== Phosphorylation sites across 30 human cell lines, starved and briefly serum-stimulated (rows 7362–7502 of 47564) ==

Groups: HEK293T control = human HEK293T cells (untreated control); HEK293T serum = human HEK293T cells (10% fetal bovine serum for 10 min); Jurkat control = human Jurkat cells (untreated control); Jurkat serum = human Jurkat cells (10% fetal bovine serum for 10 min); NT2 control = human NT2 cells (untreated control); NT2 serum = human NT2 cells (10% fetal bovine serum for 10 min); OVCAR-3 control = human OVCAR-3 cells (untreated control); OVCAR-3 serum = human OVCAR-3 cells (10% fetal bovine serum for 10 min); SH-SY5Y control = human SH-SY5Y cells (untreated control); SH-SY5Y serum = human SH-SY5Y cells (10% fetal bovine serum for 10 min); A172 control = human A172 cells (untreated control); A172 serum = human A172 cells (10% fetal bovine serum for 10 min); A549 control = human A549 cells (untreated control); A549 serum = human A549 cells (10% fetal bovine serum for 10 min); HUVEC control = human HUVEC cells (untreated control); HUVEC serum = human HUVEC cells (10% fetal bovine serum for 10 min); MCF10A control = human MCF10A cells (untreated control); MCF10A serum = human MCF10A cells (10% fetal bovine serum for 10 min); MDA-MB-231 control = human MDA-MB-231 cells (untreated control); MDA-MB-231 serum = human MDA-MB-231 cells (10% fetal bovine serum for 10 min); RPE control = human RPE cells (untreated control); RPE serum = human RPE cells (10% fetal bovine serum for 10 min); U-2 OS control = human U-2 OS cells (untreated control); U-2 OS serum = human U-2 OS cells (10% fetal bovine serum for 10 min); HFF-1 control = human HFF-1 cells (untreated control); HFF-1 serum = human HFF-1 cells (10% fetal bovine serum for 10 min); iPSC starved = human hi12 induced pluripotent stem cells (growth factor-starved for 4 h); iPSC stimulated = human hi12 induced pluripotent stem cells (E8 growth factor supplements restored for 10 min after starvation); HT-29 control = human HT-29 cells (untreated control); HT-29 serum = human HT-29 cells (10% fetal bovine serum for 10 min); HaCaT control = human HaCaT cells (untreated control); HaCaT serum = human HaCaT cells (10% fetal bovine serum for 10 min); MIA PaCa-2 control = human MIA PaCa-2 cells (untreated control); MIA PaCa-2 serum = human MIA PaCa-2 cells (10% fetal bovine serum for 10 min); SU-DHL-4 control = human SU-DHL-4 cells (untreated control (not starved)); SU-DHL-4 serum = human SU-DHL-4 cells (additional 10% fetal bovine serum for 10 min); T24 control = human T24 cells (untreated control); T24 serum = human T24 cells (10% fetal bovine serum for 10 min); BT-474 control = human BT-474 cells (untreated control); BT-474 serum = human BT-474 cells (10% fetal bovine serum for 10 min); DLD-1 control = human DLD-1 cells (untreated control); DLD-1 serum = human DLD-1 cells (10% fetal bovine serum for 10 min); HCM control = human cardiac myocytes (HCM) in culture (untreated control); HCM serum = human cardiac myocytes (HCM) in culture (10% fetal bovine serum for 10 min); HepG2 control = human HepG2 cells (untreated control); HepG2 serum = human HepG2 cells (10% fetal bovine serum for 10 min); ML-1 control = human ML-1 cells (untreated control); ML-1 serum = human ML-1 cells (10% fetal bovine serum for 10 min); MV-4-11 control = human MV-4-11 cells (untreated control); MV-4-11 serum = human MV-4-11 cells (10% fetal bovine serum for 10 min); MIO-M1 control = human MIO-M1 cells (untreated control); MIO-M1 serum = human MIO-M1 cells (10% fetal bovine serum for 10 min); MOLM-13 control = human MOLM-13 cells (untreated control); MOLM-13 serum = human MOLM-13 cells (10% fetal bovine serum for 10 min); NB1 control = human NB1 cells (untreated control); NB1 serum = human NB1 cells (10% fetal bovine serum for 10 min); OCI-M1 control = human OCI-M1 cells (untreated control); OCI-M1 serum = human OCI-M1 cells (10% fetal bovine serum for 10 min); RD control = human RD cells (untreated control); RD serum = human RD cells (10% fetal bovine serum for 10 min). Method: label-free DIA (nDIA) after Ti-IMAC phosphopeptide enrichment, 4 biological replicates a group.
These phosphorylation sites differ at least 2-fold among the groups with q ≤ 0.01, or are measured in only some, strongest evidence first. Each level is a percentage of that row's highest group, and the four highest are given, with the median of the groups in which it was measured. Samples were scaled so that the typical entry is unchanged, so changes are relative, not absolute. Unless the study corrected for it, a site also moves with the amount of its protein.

CARMIL2 S1423 – Capping protein, Arp2/3 and myosin-I linker protein 2 [Q6F5E8] [SU-DHL-4 control (100), NT2 control (97), SU-DHL-4 serum (83), Jurkat control (66), median of 30 (6)]
VPS13A S1416 – Intermembrane lipid transfer protein VPS13A [Q96RL7] [HUVEC control (100), HT-29 control (92), HUVEC serum (89), HT-29 serum (89), median of 44 (22)]
IRF2BP2 S131 – Interferon regulatory factor 2-binding protein 2 [Q7Z5L9] [HepG2 control (100), HepG2 serum (78), HCM control (65), HT-29 control (53), median of 58 (21)]
SETX S980 – Probable helicase senataxin [Q7Z333] [SU-DHL-4 control (100), SU-DHL-4 serum (85), BT-474 control (44), NT2 control (43), median of 46 (17)]
SP1 S2 – Transcription factor Sp1 [P08047] [Jurkat serum (100), Jurkat control (93), HEK293T serum (39), DLD-1 serum (38), median of 58 (20)]
PCBP2 S173 – Poly(rC)-binding protein 2 [Q15366] [Jurkat serum (100), Jurkat control (93), MV-4-11 serum (83), MIO-M1 control (63), median of 58 (17)]
EAF2 S144 – ELL-associated factor 2 [Q96CJ1] [MV-4-11 control (100), MV-4-11 serum (88), SU-DHL-4 control (50), SU-DHL-4 serum (46), median of 24 (4)]
MTCL1 T1438 – Microtubule cross-linking factor 1 [Q9Y4B5] [A549 control (100), MIA PaCa-2 control (86), A172 control (79), MIA PaCa-2 serum (75), median of 34 (18)]
NUMA1 S1728 – Nuclear mitotic apparatus protein 1 [Q14980] [OCI-M1 serum (100), OCI-M1 control (96), MV-4-11 serum (44), Jurkat serum (38), median of 38 (7)]
ADGRA2 S1116 – Adhesion G protein-coupled receptor A2 [Q96PE1] [HFF-1 control (100), HFF-1 serum (91), MIO-M1 serum (42), HCM control (30), median of 18 (11)]
ARMC10 S45 – Armadillo repeat-containing protein 10 [Q8N2F6] [MV-4-11 serum (100), MV-4-11 control (98), Jurkat control (89), Jurkat serum (79), median of 58 (13)]
MTA3 S519 – Metastasis-associated protein MTA3 [Q9BTC8] [DLD-1 control (100), SU-DHL-4 control (94), DLD-1 serum (94), SU-DHL-4 serum (87), median of 60 (11)]
BRWD3 S1466 – Bromodomain and WD repeat-containing protein 3 [Q6RI45] [HT-29 serum (100), HT-29 control (61), Jurkat control (44), Jurkat serum (43), median of 32 (4)]
PLEKHG2 T445 and/or S450 – Pleckstrin homology domain-containing family G member 2 [Q9H7P9] [OVCAR-3 control (100), OVCAR-3 serum (84), A549 control (32), A549 serum (32), median of 56 (9)]
BCORL1 S599 – BCL-6 corepressor-like protein 1 [Q5H9F3] [OCI-M1 control (100), OCI-M1 serum (89), SH-SY5Y control (50), MOLM-13 serum (36), median of 44 (7)]
IRS1 S531 – Insulin receptor substrate 1 [P35568] [HFF-1 control (100), HCM control (53), HepG2 control (44), MDA-MB-231 control (40), median of 34 (14)]
CPEB2 S92 – Cytoplasmic polyadenylation element-binding protein 2 [Q7Z5Q1] [HCM control (100), A549 control (75), HFF-1 control (73), A549 serum (62), median of 54 (15)]
CHD8 T1982 – Chromodomain-helicase-DNA-binding protein 8 [Q9HCK8] [RD control (100), HepG2 serum (94), RD serum (91), NB1 serum (66), median of 54 (12)]
DGCR2 S381 – Integral membrane protein DGCR2/IDD [P98153] [ML-1 serum (100), HCM serum (69), MIO-M1 serum (66), HepG2 serum (65), median of 56 (13)]
MARK3 S400 – MAP/microtubule affinity-regulating kinase 3 [P27448] [SH-SY5Y control (100), SH-SY5Y serum (98), NB1 control (65), NB1 serum (59), median of 60 (9)]
TANC2 S1744 – Protein TANC2 [Q9HCD6] [A549 control (100), U-2 OS control (90), MDA-MB-231 control (71), HFF-1 control (67), median of 48 (9)]
CDT1 S394 – DNA replication factor Cdt1 [Q9H211] [HEK293T control (100), MV-4-11 control (97), MV-4-11 serum (79), HEK293T serum (52), median of 48 (11)]
ARID1A S702 – AT-rich interactive domain-containing protein 1A [O14497] [SH-SY5Y control (100), SH-SY5Y serum (92), NT2 control (88), NT2 serum (56), median of 58 (15)]
LATS1 S171 – Serine/threonine-protein kinase LATS1 [O95835] [iPSC starved (100), iPSC stimulated (77), HEK293T control (64), A172 control (42), median of 18 (8)]
MDFIC S124 – MyoD family inhibitor domain-containing protein [Q9P1T7] [ML-1 serum (100), HFF-1 control (71), ML-1 control (67), HCM serum (58), median of 30 (3)]
SLC12A6 T991 – Solute carrier family 12 member 6 [Q9UHW9] [U-2 OS control (100), U-2 OS serum (82), HUVEC serum (79), HUVEC control (79), median of 58 (26)]
E2F7 S825 – Transcription factor E2F7 [Q96AV8] [T24 control (100), MDA-MB-231 serum (67), NT2 control (63), MDA-MB-231 control (59), median of 46 (7)]
PPP1CA S325 – Serine/threonine-protein phosphatase PP1-alpha catalytic subunit [P62136] [MOLM-13 control (100), MV-4-11 control (98), MV-4-11 serum (93), MOLM-13 serum (86), median of 50 (9)]
FMN2 S73 – Formin-2 [Q9NZ56] [HFF-1 control (100), HFF-1 serum (99), MIO-M1 serum (34), MIO-M1 control (17), median of 14 (6)]
SH2D4A S235 – SH2 domain-containing protein 4A [Q9H788] [HCM serum (100), HCM control (87), MIO-M1 serum (79), MIO-M1 control (75), median of 36 (8)]
PI4KB S258 – Phosphatidylinositol 4-kinase beta [Q9UBF8] [HUVEC control (100), HUVEC serum (86), A172 serum (72), HFF-1 serum (69), median of 40 (18)]
SPRY4 T12 – Protein sprouty homolog 4 [Q9C004] [MIA PaCa-2 serum (100), MIA PaCa-2 control (86), NB1 control (41), HepG2 control (38), median of 28 (7)]
RALGAPA1 S711 – Ral GTPase-activating protein subunit alpha-1 [Q6GYQ0] [HepG2 control (100), HepG2 serum (91), RPE serum (75), HCM serum (68), median of 58 (18)]
TBC1D4 S570 – TBC1 domain family member 4 [O60343] [HT-29 serum (100), HT-29 control (85), MCF10A control (77), HepG2 serum (73), median of 60 (25)]
PUM2 S1052 – Pumilio homolog 2 [Q8TB72] [SH-SY5Y control (100), NB1 control (96), NB1 serum (74), OCI-M1 serum (67), median of 54 (15)]
ARHGEF12 S1176 – Rho guanine nucleotide exchange factor 12 [Q9NZN5] [NB1 control (100), MIA PaCa-2 serum (88), HUVEC serum (85), NB1 serum (81), median of 56 (30)]
RBSN S226 – Rabenosyn-5 [Q9H1K0] [HFF-1 control (100), HUVEC serum (44), T24 control (37), HUVEC control (32), median of 56 (10)]
PIMREG S131 – Protein PIMREG [Q9BSJ6] [NT2 serum (100), iPSC starved (79), NT2 control (70), SH-SY5Y serum (60), median of 50 (10)]
GATA3 S162 – Trans-acting T-cell-specific transcription factor GATA-3 [P23771] [NB1 serum (100), NB1 control (95), BT-474 control (79), BT-474 serum (77), median of 34 (5)]
MICAL3 T1291 – [F-actin]-monooxygenase MICAL3 [Q7RTP6] [NB1 control (100), T24 control (64), NB1 serum (62), HEK293T control (56), median of 42 (19)]
CBLL1 S278 – E3 ubiquitin-protein ligase Hakai [Q75N03] [SU-DHL-4 control (100), SU-DHL-4 serum (74), MIA PaCa-2 serum (72), T24 serum (40), median of 38 (8)]
ESYT1 S1067 – Extended synaptotagmin-1 [Q9BSJ8] [NB1 control (100), A172 control (89), NB1 serum (78), HUVEC control (73), median of 42 (21)]
TRIOBP S2053 – TRIO and F-actin-binding protein [Q9H2D6] [RPE control (100), RPE serum (81), HFF-1 control (62), T24 control (49), median of 18 (5)]
ZEB2 S1122 – Zinc finger E-box-binding homeobox 2 [O60315] [MV-4-11 serum (100), MV-4-11 control (93), MOLM-13 serum (63), MOLM-13 control (60), median of 34 (7)]
SLC16A1 S461 – Monocarboxylate transporter 1 [P53985] [MIA PaCa-2 serum (100), MIA PaCa-2 control (82), SU-DHL-4 control (59), SU-DHL-4 serum (54), median of 56 (6)]
ATM S1981 – Serine-protein kinase ATM [Q13315] [SU-DHL-4 serum (100), RD control (95), SU-DHL-4 control (91), RD serum (89), median of 56 (36)]
IL4R S336 – Interleukin-4 receptor subunit alpha [P24394] [HUVEC serum (100), HCM serum (78), MCF10A serum (74), HCM control (60), median of 30 (9)]
HEATR6 S499 – HEAT repeat-containing protein 6 [Q6AI08] [SH-SY5Y control (100), SH-SY5Y serum (86), NB1 control (66), HFF-1 control (65), median of 58 (20)]
BMPR2 S940 – Bone morphogenetic protein receptor type-2 [Q13873] [HFF-1 control (100), HFF-1 serum (90), RPE control (69), RPE serum (57), median of 48 (18)]
DCAF1 S951 – DDB1- and CUL4-associated factor 1 [Q9Y4B6] [SU-DHL-4 control (100), SU-DHL-4 serum (82), NB1 control (61), SH-SY5Y control (61), median of 36 (20)]
TMSB10 S41 – Thymosin beta-10 [P63313] [OVCAR-3 control (100), OVCAR-3 serum (75), SU-DHL-4 control (56), SU-DHL-4 serum (51), median of 30 (4)]
PIK3C2A S329 – Phosphatidylinositol 4-phosphate 3-kinase C2 domain-containing subunit alpha [O00443] [OVCAR-3 serum (100), U-2 OS serum (88), OVCAR-3 control (83), A549 serum (67), median of 56 (10)]
DSP S2815 – Desmoplakin [P15924] [HepG2 serum (100), HepG2 control (77), MCF10A serum (55), DLD-1 serum (46), median of 24 (22)]
ZNF532 S314 – Zinc finger protein 532 [Q9HCE3] [iPSC starved (100), iPSC stimulated (94), NT2 control (92), NT2 serum (77), median of 54 (19)]
SHANK3 T1309 – SH3 and multiple ankyrin repeat domains protein 3 [Q9BYB0] [HUVEC control (100), HUVEC serum (92), HepG2 control (6), HepG2 serum (4), median of 16 (<1)]
MAP4 S941 – Microtubule-associated protein 4 [P27816] [HaCaT control (100), HT-29 serum (82), SU-DHL-4 control (78), SU-DHL-4 serum (68), median of 32 (16)]
TEX10 T29 – Testis-expressed protein 10 [Q9NXF1] [iPSC stimulated (100), OCI-M1 serum (81), OCI-M1 control (78), NB1 control (64), median of 56 (33)]
SYNPO2 S705 – Synaptopodin-2 [Q9UMS6] [HFF-1 control (100), HFF-1 serum (99), RD serum (88), RD control (85), median of 14 (59)]
EEF2 S502 – Elongation factor 2 [P13639] [DLD-1 serum (100), DLD-1 control (96), HUVEC control (74), MIA PaCa-2 serum (67), median of 56 (27)]
PPP1R13L T123 – RelA-associated inhibitor [Q8WUF5] [OVCAR-3 serum (100), U-2 OS serum (59), BT-474 serum (54), MDA-MB-231 control (52), median of 32 (12)]
ATF7IP2 S521 – Activating transcription factor 7-interacting protein 2 [Q5U623] [OCI-M1 serum (100), OCI-M1 control (95), MV-4-11 serum (75), MV-4-11 control (65), median of 30 (13)]
ADD3 S647 – Gamma-adducin [Q9UEY8] [HFF-1 control (100), HFF-1 serum (92), RPE control (28), DLD-1 control (28), median of 48 (4)]
SLC8A2 S622 – Sodium/calcium exchanger 2 [Q9UPR5] [U-2 OS control (100), U-2 OS serum (90), SH-SY5Y control (33), SH-SY5Y serum (26), median of 14 (9)]
TCF4 T297 – Transcription factor 4 [P15884] [SH-SY5Y control (100), SH-SY5Y serum (76), NB1 control (48), NB1 serum (46), median of 26 (5)]
NPHP4 Y1052 – Nephrocystin-4 [O75161] [HCM serum (100), MV-4-11 control (50), MV-4-11 serum (48), MIO-M1 serum (46), median of 14 (28)]
HABP4 S108 – Intracellular hyaluronan-binding protein 4 [Q5JVS0] [HFF-1 control (100), RPE control (83), RPE serum (77), HFF-1 serum (68), median of 60 (18)]
GPANK1 S256 – G patch domain and ankyrin repeat-containing protein 1 [O95872] [iPSC stimulated (100), U-2 OS serum (55), HEK293T control (54), MIA PaCa-2 control (38), median of 32 (9)]
XRN2 T439 – 5'-3' exoribonuclease 2 [Q9H0D6] [T24 control (100), ML-1 serum (73), DLD-1 serum (58), T24 serum (53), median of 60 (24)]
TFIP11 S144 – Tuftelin-interacting protein 11 [Q9UBB9] [RD serum (100), OCI-M1 serum (87), MOLM-13 serum (85), MOLM-13 control (83), median of 56 (14)]
RPL13 S77 – Large ribosomal subunit protein eL13 [P26373] [SU-DHL-4 control (100), MOLM-13 serum (87), MOLM-13 control (82), HCM serum (62), median of 58 (7)]
BRWD1 S1943 – Bromodomain and WD repeat-containing protein 1 [Q9NSI6] [A172 serum (100), A172 control (83), iPSC stimulated (54), MIA PaCa-2 control (45), median of 56 (8)]
ZNF579 S12 – Zinc finger protein 579 [Q8NAF0] [iPSC starved (100), T24 control (79), iPSC stimulated (69), OCI-M1 control (69), median of 38 (25)]
PRPF40A S723 – Pre-mRNA-processing factor 40 homolog A [O75400] [HepG2 control (100), HepG2 serum (74), OCI-M1 control (60), OCI-M1 serum (49), median of 38 (18)]
ZNF618 S429 – Zinc finger protein 618 [Q5T7W0] [T24 serum (100), SH-SY5Y control (66), T24 control (53), NT2 control (52), median of 32 (2)]
RC3H1 S462 – Roquin-1 [Q5TC82] [BT-474 control (100), BT-474 serum (93), DLD-1 control (89), NB1 control (87), median of 44 (49)]
TRPS1 T751 – Zinc finger transcription factor Trps1 [Q9UHF7] [BT-474 serum (100), BT-474 control (79), HCM serum (50), OVCAR-3 serum (34), median of 26 (12)]
PGRMC2 T211 – Membrane-associated progesterone receptor component 2 [O15173] [U-2 OS serum (100), HUVEC serum (82), U-2 OS control (60), A172 serum (54), median of 60 (8)]
RICTOR S1591 – Rapamycin-insensitive companion of mTOR [Q6R327] [MCF10A control (100), HT-29 control (90), HCM control (87), HT-29 serum (79), median of 60 (28)]
SERBP1 S203 – SERPINE1 mRNA-binding protein 1 [Q8NC51] [OVCAR-3 serum (100), OVCAR-3 control (96), MIA PaCa-2 control (85), ML-1 serum (84), median of 60 (26)]
C6orf132 S279 – Uncharacterized protein C6orf132 [Q5T0Z8] [OVCAR-3 serum (100), HaCaT control (92), HaCaT serum (81), BT-474 serum (71), median of 22 (23)]
DOCK10 T1406 – Dedicator of cytokinesis protein 10 [Q96BY6] [HFF-1 control (100), HFF-1 serum (84), RD serum (67), HCM serum (62), median of 38 (11)]
PLEC S4613 – Plectin [Q15149] [HFF-1 serum (100), HFF-1 control (90), HCM control (30), HCM serum (25), median of 60 (5)]
EPHA2 S892 – Ephrin type-A receptor 2 [P29317] [RPE serum (100), RPE control (80), MIO-M1 serum (76), OVCAR-3 control (73), median of 46 (13)]
TRAF4 S426 – TNF receptor-associated factor 4 [Q9BUZ4] [MCF10A control (100), MCF10A serum (85), HaCaT serum (77), HaCaT control (77), median of 60 (15)]
TDRD3 S256 – Tudor domain-containing protein 3 [Q9H7E2] [MCF10A serum (100), MCF10A control (41), OCI-M1 serum (28), A172 serum (24), median of 58 (3)]
ENOX2 S240 – Ecto-NOX disulfide-thiol exchanger 2 [Q16206] [OCI-M1 serum (100), OCI-M1 control (90), RD serum (81), RD control (77), median of 56 (7)]
RIOK2 S337 – Serine/threonine-protein kinase RIO2 [Q9BVS4] [Jurkat serum (100), Jurkat control (65), NT2 serum (63), iPSC stimulated (60), median of 44 (24)]
PHACTR4 S590 – Phosphatase and actin regulator 4 [Q8IZ21] [ML-1 serum (100), A549 serum (75), MIO-M1 serum (69), NT2 serum (68), median of 58 (22)]
CCP110 S580 – Centriolar coiled-coil protein of 110 kDa [O43303] [MV-4-11 control (100), MV-4-11 serum (98), Jurkat control (62), Jurkat serum (52), median of 30 (5)]
ZBTB20 T211 – Zinc finger and BTB domain-containing protein 20 [Q9HC78] [RPE control (100), RPE serum (94), ML-1 control (78), ML-1 serum (75), median of 24 (22)]
NAV1 S142 – Neuron navigator 1 [Q8NEY1] [NB1 control (100), NB1 serum (81), RD control (66), RD serum (63), median of 40 (18)]
RUVBL2 S43 – RuvB-like 2 [Q9Y230] [HT-29 control (100), HT-29 serum (77), RD control (67), MCF10A control (59), median of 48 (14)]
BCL9L S813 – B-cell CLL/lymphoma 9-like protein [Q86UU0] [iPSC starved (100), iPSC stimulated (95), A549 control (79), A549 serum (75), median of 60 (23)]
PSMD11 S23 – 26S proteasome non-ATPase regulatory subunit 11 [O00231] [HT-29 control (100), HT-29 serum (86), HCM control (47), HCM serum (32), median of 40 (8)]
CCT6B S246 – T-complex protein 1 subunit zeta-2 [Q92526] [RD serum (100), RD control (63), SU-DHL-4 control (63), SU-DHL-4 serum (56), median of 52 (27)]
ZNF318 S1971 – Zinc finger protein 318 [Q5VUA4] [SU-DHL-4 control (100), SU-DHL-4 serum (88), MOLM-13 control (65), MOLM-13 serum (59), median of 58 (15)]
VCP S101 – Transitional endoplasmic reticulum ATPase [P55072] [BT-474 control (100), HepG2 serum (93), DLD-1 control (91), BT-474 serum (89), median of 40 (27)]
KIF23 S867 – Kinesin-like protein KIF23 [Q02241] [U-2 OS serum (100), U-2 OS control (92), HaCaT control (74), A549 control (69), median of 60 (17)]
TCOF1 S233 – Treacle protein [Q13428] [HaCaT control (100), HaCaT serum (75), SU-DHL-4 control (64), T24 control (59), median of 38 (2)]
COG5 S197 – Conserved oligomeric Golgi complex subunit 5 [Q9UP83] [SU-DHL-4 control (100), BT-474 serum (93), BT-474 control (91), HepG2 serum (89), median of 54 (8)]
NF2 S587 – Merlin [P35240] [HUVEC control (100), ML-1 control (89), ML-1 serum (69), RPE control (58), median of 40 (7)]
TRIM28 S784 – Transcription intermediary factor 1-beta [Q13263] [MOLM-13 serum (100), MOLM-13 control (91), OCI-M1 serum (90), OCI-M1 control (88), median of 58 (2)]
FHIP1B S510 – FHF complex subunit HOOK-interacting protein 1B [Q8N612] [HT-29 control (100), HT-29 serum (88), DLD-1 control (36), BT-474 control (33), median of 56 (9)]
MISP S400 – Mitotic interactor and substrate of PLK1 [Q8IVT2] [A549 serum (100), DLD-1 serum (64), A549 control (41), OVCAR-3 serum (23), median of 20 (8)]
NUMA1 S395 – Nuclear mitotic apparatus protein 1 [Q14980] [RD serum (100), HFF-1 control (98), HFF-1 serum (91), RD control (88), median of 54 (29)]
LRRC8A S199 – Volume-regulated anion channel subunit LRRC8A [Q8IWT6] [NT2 serum (100), HaCaT serum (93), MCF10A serum (80), MDA-MB-231 serum (75), median of 32 (18)]
RFC1 S190 – Replication factor C subunit 1 [P35251] [SU-DHL-4 serum (100), SU-DHL-4 control (59), U-2 OS serum (53), U-2 OS control (37), median of 48 (9)]
TGFB1I1 Y60 – Transforming growth factor beta-1-induced transcript 1 protein [O43294] [RPE control (100), HUVEC control (82), RPE serum (81), HUVEC serum (52), median of 36 (6)]
PPP6R3 S853 – Serine/threonine-protein phosphatase 6 regulatory subunit 3 [Q5H9R7] [OCI-M1 control (100), OCI-M1 serum (91), iPSC starved (71), iPSC stimulated (62), median of 58 (37)]
CRYBG1 S424 – Beta/gamma crystallin domain-containing protein 1 [Q9Y4K1] [MCF10A serum (100), MCF10A control (70), HaCaT serum (30), DLD-1 serum (17), median of 20 (5)]
KIF2C S115 – Kinesin-like protein KIF2C [Q99661] [DLD-1 serum (100), MIO-M1 serum (98), T24 serum (96), T24 control (93), median of 58 (16)]
GAPDH S151 – Glyceraldehyde-3-phosphate dehydrogenase [P04406] [MIO-M1 control (100), HT-29 control (90), MIO-M1 serum (90), SU-DHL-4 control (88), median of 38 (38)]
SARG S385 – Specifically androgen-regulated gene protein [Q9BW04] [HT-29 serum (100), HaCaT serum (86), HT-29 control (84), MCF10A serum (73), median of 18 (20)]
RHBDF2 S90 – Inactive rhomboid protein 2 [Q6PJF5] [ML-1 serum (100), OVCAR-3 serum (97), MIO-M1 serum (95), HUVEC serum (94), median of 52 (32)]
HECTD1 S1772 – E3 ubiquitin-protein ligase HECTD1 [Q9ULT8] [MIO-M1 serum (100), MIO-M1 control (97), A172 serum (72), A172 control (71), median of 60 (28)]
CEP170 S1198 – Centrosomal protein of 170 kDa [Q5SW79] [NB1 control (100), NB1 serum (85), HCM control (84), SH-SY5Y control (77), median of 54 (30)]
HNRNPA3 S163 – Heterogeneous nuclear ribonucleoprotein A3 [P51991] [SU-DHL-4 control (100), SU-DHL-4 serum (77), MOLM-13 serum (29), MOLM-13 control (23), median of 22 (3)]
TANC2 S268 – Protein TANC2 [Q9HCD6] [U-2 OS control (100), U-2 OS serum (89), MIA PaCa-2 control (83), MIA PaCa-2 serum (79), median of 46 (15)]
PROX1 S79 – Prospero homeobox protein 1 [Q92786] [HepG2 serum (100), HepG2 control (92), SH-SY5Y control (51), SH-SY5Y serum (49), median of 20 (<1)]
HACE1 S385 – E3 ubiquitin-protein ligase HACE1 [Q8IYU2] [HUVEC control (100), HUVEC serum (80), RPE control (77), NB1 serum (66), median of 58 (11)]
SLX4 T1315 – Structure-specific endonuclease subunit SLX4 [Q8IY92] [SU-DHL-4 control (100), MV-4-11 serum (85), MV-4-11 control (84), SU-DHL-4 serum (78), median of 52 (5)]
EEPD1 S428 – Endonuclease/exonuclease/phosphatase family domain-containing protein 1 [Q7L9B9] [SU-DHL-4 serum (100), HEK293T control (90), SU-DHL-4 control (87), HEK293T serum (85), median of 28 (4)]
TFPI2 S168 – Tissue factor pathway inhibitor 2 [P48307] [HCM control (100), ML-1 control (51), T24 serum (33), T24 control (32), median of 20 (2)]
CBX6 S143 – Chromobox protein homolog 6 [O95503] [HCM serum (100), RPE serum (79), DLD-1 serum (77), HFF-1 serum (71), median of 40 (15)]
NGFR S313 – Tumor necrosis factor receptor superfamily member 16 [P08138] [NB1 serum (100), NB1 control (96), NT2 control (86), NT2 serum (76), median of 28 (11)]
SEC23IP S134 – SEC23-interacting protein [Q9Y6Y8] [OVCAR-3 serum (100), OVCAR-3 control (98), DLD-1 serum (84), NB1 serum (77), median of 58 (28)]
FOXO3 S413 – Forkhead box protein O3 [O43524] [MCF10A serum (100), MIO-M1 serum (85), NB1 serum (49), BT-474 control (44), median of 54 (5)]
LMNA S212 – Prelamin-A/C [P02545] [HFF-1 control (100), MCF10A control (77), HFF-1 serum (76), MCF10A serum (70), median of 36 (23)]
SIRT1 S27 – NAD-dependent protein deacetylase sirtuin-1 [Q96EB6] [NT2 control (100), HEK293T control (91), SH-SY5Y control (83), MIA PaCa-2 serum (83), median of 32 (37)]
PPIL4 S178 – Peptidyl-prolyl cis-trans isomerase-like 4 [Q8WUA2] [iPSC stimulated (100), U-2 OS serum (75), MDA-MB-231 serum (60), A172 serum (58), median of 60 (22)]
DENND4C S1662 – DENN domain-containing protein 4C [Q5VZ89] [HUVEC serum (100), HFF-1 serum (89), DLD-1 serum (88), HUVEC control (85), median of 46 (34)]
PCM1 T877 – Pericentriolar material 1 protein [Q15154] [OVCAR-3 control (100), OVCAR-3 serum (87), Jurkat control (52), SH-SY5Y control (49), median of 42 (12)]
SPECC1L S870 – Cytospin-A [Q69YQ0] [iPSC stimulated (100), iPSC starved (99), BT-474 control (79), OVCAR-3 control (68), median of 46 (25)]
LMAN1 S425 – Protein ERGIC-53 [P49257] [HepG2 serum (100), HepG2 control (76), HCM control (24), HCM serum (20), median of 16 (3)]
MARCKSL1 S101 – MARCKS-related protein [P49006] [HEK293T control (100), SH-SY5Y control (82), NT2 control (78), HEK293T serum (70), median of 56 (5)]
SLAIN2 S456 – SLAIN motif-containing protein 2 [Q9P270] [Jurkat control (100), NB1 control (94), Jurkat serum (93), NB1 serum (79), median of 60 (21)]
WASF2 S296 – Actin-binding protein WASF2 [Q9Y6W5] [Jurkat control (100), Jurkat serum (99), MCF10A serum (60), RD serum (55), median of 54 (14)]
TRIM3 S427 – Tripartite motif-containing protein 3 [O75382] [BT-474 serum (100), BT-474 control (87), HCM serum (41), HCM control (29), median of 56 (7)]
PPP1R3D S133 – Protein phosphatase 1 regulatory subunit 3D [O95685] [HaCaT control (100), HT-29 control (84), BT-474 control (75), MDA-MB-231 control (65), median of 50 (5)]
KANSL2 T131 – KAT8 regulatory NSL complex subunit 2 [Q9H9L4] [SU-DHL-4 control (100), SU-DHL-4 serum (86), HaCaT control (46), NT2 control (41), median of 22 (22)]
SPAG5 S205 – Sperm-associated antigen 5 [Q96R06] [Jurkat serum (100), Jurkat control (74), iPSC stimulated (34), OCI-M1 control (30), median of 54 (7)]